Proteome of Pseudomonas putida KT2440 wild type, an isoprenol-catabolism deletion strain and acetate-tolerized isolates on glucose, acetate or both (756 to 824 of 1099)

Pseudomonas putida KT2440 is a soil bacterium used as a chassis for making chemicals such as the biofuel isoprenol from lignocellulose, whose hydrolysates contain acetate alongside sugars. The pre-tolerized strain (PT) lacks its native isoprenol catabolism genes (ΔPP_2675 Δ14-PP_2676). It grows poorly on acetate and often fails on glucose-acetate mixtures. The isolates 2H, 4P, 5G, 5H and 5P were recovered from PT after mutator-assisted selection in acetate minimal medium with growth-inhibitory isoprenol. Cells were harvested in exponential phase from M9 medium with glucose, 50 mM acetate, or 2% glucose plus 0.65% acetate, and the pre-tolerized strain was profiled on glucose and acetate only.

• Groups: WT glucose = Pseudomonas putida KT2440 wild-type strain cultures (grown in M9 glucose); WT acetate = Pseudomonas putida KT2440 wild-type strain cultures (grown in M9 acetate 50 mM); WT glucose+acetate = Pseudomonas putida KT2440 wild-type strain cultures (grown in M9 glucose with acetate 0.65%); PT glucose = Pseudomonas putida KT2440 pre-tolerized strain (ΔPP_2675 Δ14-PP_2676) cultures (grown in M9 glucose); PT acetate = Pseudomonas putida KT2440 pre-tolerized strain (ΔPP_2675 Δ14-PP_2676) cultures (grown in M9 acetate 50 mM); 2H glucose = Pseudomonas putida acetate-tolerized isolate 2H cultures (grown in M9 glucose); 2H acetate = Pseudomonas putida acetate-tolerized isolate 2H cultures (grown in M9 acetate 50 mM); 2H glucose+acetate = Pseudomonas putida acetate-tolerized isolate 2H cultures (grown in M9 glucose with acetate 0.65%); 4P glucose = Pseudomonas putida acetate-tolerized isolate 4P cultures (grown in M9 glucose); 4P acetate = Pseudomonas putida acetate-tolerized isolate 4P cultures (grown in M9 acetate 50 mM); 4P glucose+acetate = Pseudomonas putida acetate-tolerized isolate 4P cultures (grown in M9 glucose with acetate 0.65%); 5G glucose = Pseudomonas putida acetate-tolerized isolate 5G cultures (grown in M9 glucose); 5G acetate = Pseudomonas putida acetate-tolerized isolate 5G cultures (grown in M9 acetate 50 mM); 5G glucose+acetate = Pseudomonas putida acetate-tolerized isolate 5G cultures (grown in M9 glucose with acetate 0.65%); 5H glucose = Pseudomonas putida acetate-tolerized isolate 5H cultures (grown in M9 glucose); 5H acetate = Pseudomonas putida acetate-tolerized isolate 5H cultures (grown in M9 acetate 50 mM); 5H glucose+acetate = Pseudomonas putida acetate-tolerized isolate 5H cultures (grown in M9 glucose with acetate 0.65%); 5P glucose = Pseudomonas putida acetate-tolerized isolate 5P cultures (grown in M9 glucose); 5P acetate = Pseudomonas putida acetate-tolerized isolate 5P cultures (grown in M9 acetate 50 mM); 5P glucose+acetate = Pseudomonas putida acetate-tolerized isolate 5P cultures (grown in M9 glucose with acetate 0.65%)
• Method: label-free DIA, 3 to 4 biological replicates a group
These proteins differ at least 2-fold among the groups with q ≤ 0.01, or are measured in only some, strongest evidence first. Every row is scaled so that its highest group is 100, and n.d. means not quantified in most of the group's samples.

gene,name,WT glucose,WT acetate,WT glucose+acetate,PT glucose,PT acetate,2H glucose,2H acetate,2H glucose+acetate,4P glucose,4P acetate,4P glucose+acetate,5G glucose,5G acetate,5G glucose+acetate,5H glucose,5H acetate,5H glucose+acetate,5P glucose,5P acetate,5P glucose+acetate
xpt,Xanthine phosphoribosyltransferase,93,47,78,72,56,100,73,73,78,73,71,98,78,69,96,76,65,82,62,73
PP_1526,"Beta-(1-3)-glucosyl transferase, putative",11,36,58,33,100,28,48,47,28,54,29,19,43,34,29,92,56,23,37,52
gad,Guanine aminohydrolase,40,93,100,52,98,9,65,42,20,55,55,15,n.d.,26,19,8,49,51,64,15
PP_4362,HPt domain-containing protein,39,21,66,70,35,21,n.d.,100,28,25,97,18,n.d.,67,13,n.d.,63,26,n.d.,34
hupB,DNA-binding protein HU-beta,87,76,75,94,100,85,56,85,88,49,77,90,68,94,83,63,88,76,70,81
ccoO-2,"Cytochrome c oxidase, cbb3-type, subunit II",20,88,40,31,100,32,81,52,24,48,71,33,30,34,32,44,71,40,48,46
anmK,Anhydro-N-acetylmuramic acid kinase,30,31,36,42,71,33,59,75,40,61,88,39,48,94,42,74,100,35,41,83
iscS,Cysteine desulfurase IscS,49,100,68,45,59,49,48,56,59,48,53,54,46,42,48,46,43,51,51,47
PP_3823,Cytochrome c-type protein,100,46,85,43,56,36,54,n.d.,69,94,10,6,n.d.,13,n.d.,13,22,19,20,n.d.
PP_1412,Enoyl-CoA hydratase/isomerase family protein,19,84,29,70,100,19,71,74,50,45,53,42,68,59,40,56,67,38,69,64
PP_3547,"Oxidoreductase, short chain dehydrogenase/reductase family",56,71,64,66,100,39,51,63,39,51,80,33,52,61,26,42,78,41,60,72
PP_1398,Flavin reductase like domain-containing protein,45,25,34,79,24,83,20,69,50,25,81,100,75,73,84,28,85,50,24,75
PP_1720,"Alcohol dehydrogenase, zinc-containing",56,56,58,71,72,33,60,65,33,61,67,45,63,100,40,65,85,57,60,88
PP_1458,Metabolite-proton symporter,10,100,61,14,14,18,22,17,n.d.,58,n.d.,n.d.,36,n.d.,n.d.,43,n.d.,16,22,n.d.
pepA,Probable cytosol aminopeptidase,50,100,50,77,93,58,80,61,47,80,75,43,73,72,49,72,83,64,68,81
PP_0430,Uncharacterized protein,25,58,48,43,77,25,56,89,20,44,68,32,51,100,33,51,88,29,37,59
ptsP,Phosphoenolpyruvate-protein phosphotransferase PtsP,48,83,62,73,100,53,90,78,58,72,69,42,70,78,52,72,79,58,64,80
murF,UDP-N-acetylmuramoyl-tripeptide--D-alanyl-D-alanine ligase,59,30,56,98,84,100,78,84,57,69,78,74,79,88,95,83,89,82,55,85
aroE-2,Shikimate dehydrogenase (NADP(+)),51,n.d.,44,34,23,53,n.d.,23,100,43,21,n.d.,n.d.,n.d.,n.d.,n.d.,n.d.,81,n.d.,n.d.
PP_0938,YhdP central domain-containing protein,14,40,9,25,8,21,100,43,n.d.,23,70,51,35,54,25,68,36,25,28,71
hemY,HemY protein,73,100,99,55,85,49,77,77,52,86,92,55,71,92,67,82,94,51,83,93
ispB,Octylprenyl diphosphate synthase,90,51,97,49,53,85,91,70,83,86,81,93,94,76,88,100,76,93,89,74
msrA,Peptide methionine sulfoxide reductase MsrA,70,43,66,100,72,73,57,85,59,58,76,77,55,87,64,52,85,68,36,77
PP_1358,Heme iron utilization protein,49,79,45,67,100,44,71,70,45,66,67,50,55,71,48,63,75,48,64,69
PP_4870,Azurin,77,46,100,40,21,70,23,53,76,23,65,13,28,30,20,24,60,57,26,67
nuoA,NADH-quinone oxidoreductase subunit A,24,48,92,38,51,39,45,100,47,59,95,29,55,97,36,89,96,43,60,75
dksA,RNA polymerase-binding transcription factor DksA,82,19,56,65,41,95,31,40,55,40,40,98,100,68,61,38,44,78,23,40
PP_1204,"Lipoprotein, putative",83,29,71,60,73,92,35,21,100,50,26,43,34,44,44,27,13,43,48,44
PP_5182,"Aminotransferase, class III",50,100,37,48,76,40,39,46,32,49,38,58,45,42,51,42,55,43,59,47
PP_2220,"C4-type zinc finger protein, DksA/TraR family",66,n.d.,36,45,n.d.,74,n.d.,n.d.,61,22,30,100,18,32,82,27,n.d.,38,n.d.,22
aat,Leucyl/phenylalanyl-tRNA--protein transferase,15,68,21,27,100,27,68,68,n.d.,65,76,42,54,84,12,54,83,57,49,78
gcd,Glucose dehydrogenase (Pyrroloquinoline-quinone),38,100,49,62,98,62,81,74,65,65,62,41,72,74,45,81,74,53,66,77
rhlB,ATP-dependent RNA helicase RhlB,35,100,21,34,45,30,54,26,36,59,31,34,50,11,34,58,13,30,44,21
prfC,Peptide chain release factor 3,79,43,74,60,40,81,58,77,100,69,59,69,72,55,75,68,62,81,65,68
PP_2601,"Transcriptional regulator, IclR family",100,n.d.,9,79,12,48,n.d.,23,20,15,7,77,8,39,93,n.d.,12,80,9,53
erpA,Iron-sulfur cluster insertion protein ErpA,73,37,47,73,29,64,34,44,72,43,53,100,68,44,95,56,42,62,38,45
hsdS,"Type I restriction-modification system, S subunit",86,40,53,35,32,64,53,43,62,70,58,46,41,30,94,65,54,100,54,49
PP_3622,"Isoquinoline 1-oxidoreductase, beta subunit, putative",9,67,13,36,60,30,18,48,26,36,54,34,40,44,33,36,82,24,31,100
ilvA-2,L-threonine dehydratase,100,36,78,87,47,94,86,59,95,93,53,73,63,49,100,48,55,87,74,53
atpH,ATP synthase subunit delta,84,100,58,61,73,79,62,53,82,57,45,84,68,67,69,72,62,68,63,39
maf-2,7-methyl-GTP pyrophosphatase,44,25,28,79,57,81,30,68,87,32,68,89,37,100,70,35,58,68,19,27
PP_4486,"Basic amino acid ABC transporter, periplasmic basic amino acid-binding protein",100,52,38,65,75,99,55,41,80,50,41,84,75,51,90,57,53,77,31,63
PP_2827,"Alcohol dehydrogenase, zinc-containing",42,33,56,62,61,56,59,69,42,49,80,40,67,100,35,65,97,36,46,84
PP_5024,"Amino acid ABC transporter, periplasmic amino acid-binding protein",72,99,37,72,68,71,99,62,63,100,63,60,94,64,77,85,69,72,94,75
PP_1453,MutT/nudix family protein,46,n.d.,n.d.,100,51,16,70,77,17,55,82,76,39,86,94,37,85,15,27,76
PP_1983,Sensory box protein,21,53,31,51,100,34,54,50,39,54,44,24,21,37,27,54,35,38,29,53
queC,7-cyano-7-deazaguanine synthase,43,15,n.d.,45,58,92,24,36,100,44,36,86,36,68,57,24,80,49,18,51
PP_0411,Polyamine-transporting ATPase,28,100,58,30,73,27,41,37,9,64,56,27,31,27,26,35,42,33,60,43
PP_4834,SPFH domain/Band 7 family protein,83,53,83,100,72,73,61,72,94,64,66,70,53,49,54,51,53,83,59,67
dsbE,Thiol:disulfide interchange protein DsbE,52,12,70,22,26,n.d.,62,100,29,65,65,11,26,60,15,16,81,24,27,40
thrS,Threonine--tRNA ligase,77,65,73,64,67,86,65,65,100,67,59,78,61,48,76,66,51,83,66,52
PP_0412,"Polyamine ABC transporter, periplasmic polyamine-binding protein",61,95,30,79,100,68,40,50,55,45,65,88,69,67,89,55,64,64,37,71
colR,DNA-binding response regulator ColR,40,14,12,59,17,45,29,100,49,26,72,42,62,69,58,33,65,45,22,73
yidC,Membrane protein insertase YidC,59,56,88,49,41,87,82,63,100,71,51,72,72,52,73,83,52,70,67,55
PP_3924,SCP2 domain-containing protein,59,n.d.,n.d.,71,32,65,n.d.,46,n.d.,n.d.,30,100,23,30,93,n.d.,29,36,n.d.,21
PP_0126,Cytochrome c4,74,82,68,57,88,48,75,86,43,68,81,57,69,100,56,71,100,41,77,79
PP_3248,Dyp-type peroxidase family protein,96,47,100,85,64,65,80,77,78,79,77,57,48,63,68,46,64,73,69,77
PP_5278,Aldehyde dehydrogenase family protein,36,100,58,51,71,47,45,46,52,60,48,55,52,57,52,61,56,53,61,56
PP_0750,Aminopeptidase,100,75,60,78,48,85,58,49,76,61,43,84,53,52,76,51,45,64,60,36
PP_2019,"Membrane protein, putative",27,61,62,41,100,35,41,46,30,47,40,12,64,29,19,59,47,38,40,44
mcpA,Methyl-accepting chemotaxis protein McpA,36,39,29,100,83,21,33,29,44,31,27,n.d.,n.d.,n.d.,n.d.,n.d.,n.d.,73,16,32
PP_0375,Prolyl oligopeptidase family protein,n.d.,n.d.,44,41,33,38,21,71,45,n.d.,67,50,45,100,14,26,85,20,27,75
PP_3361,"Aminotransferase, class III",27,94,38,100,97,34,40,41,55,36,39,51,43,24,19,53,23,43,9,28
arcD,Arginine/ornithine antiporter,37,79,92,38,65,42,66,100,60,68,94,35,59,74,31,79,62,32,37,51
queA,S-adenosylmethionine:tRNA ribosyltransferase-isomerase,46,27,79,54,31,77,50,47,58,52,53,100,88,58,88,64,64,94,39,54
PP_3067,PIN like domain-containing protein,80,28,35,87,38,66,65,68,95,59,42,100,31,31,82,41,26,80,61,33
PP_1372,AAA+ ATPase domain-containing protein,32,58,32,67,99,40,42,66,34,44,54,40,34,82,40,45,48,39,30,100
petC,"Ubiquinol--cytochrome c reductase, cytochrome c1",68,68,92,56,95,51,71,97,58,55,77,53,59,100,51,49,89,50,70,69
rsmC,Ribosomal RNA small subunit methyltransferase C,82,23,94,80,63,97,67,92,100,64,78,85,75,84,90,47,77,96,47,75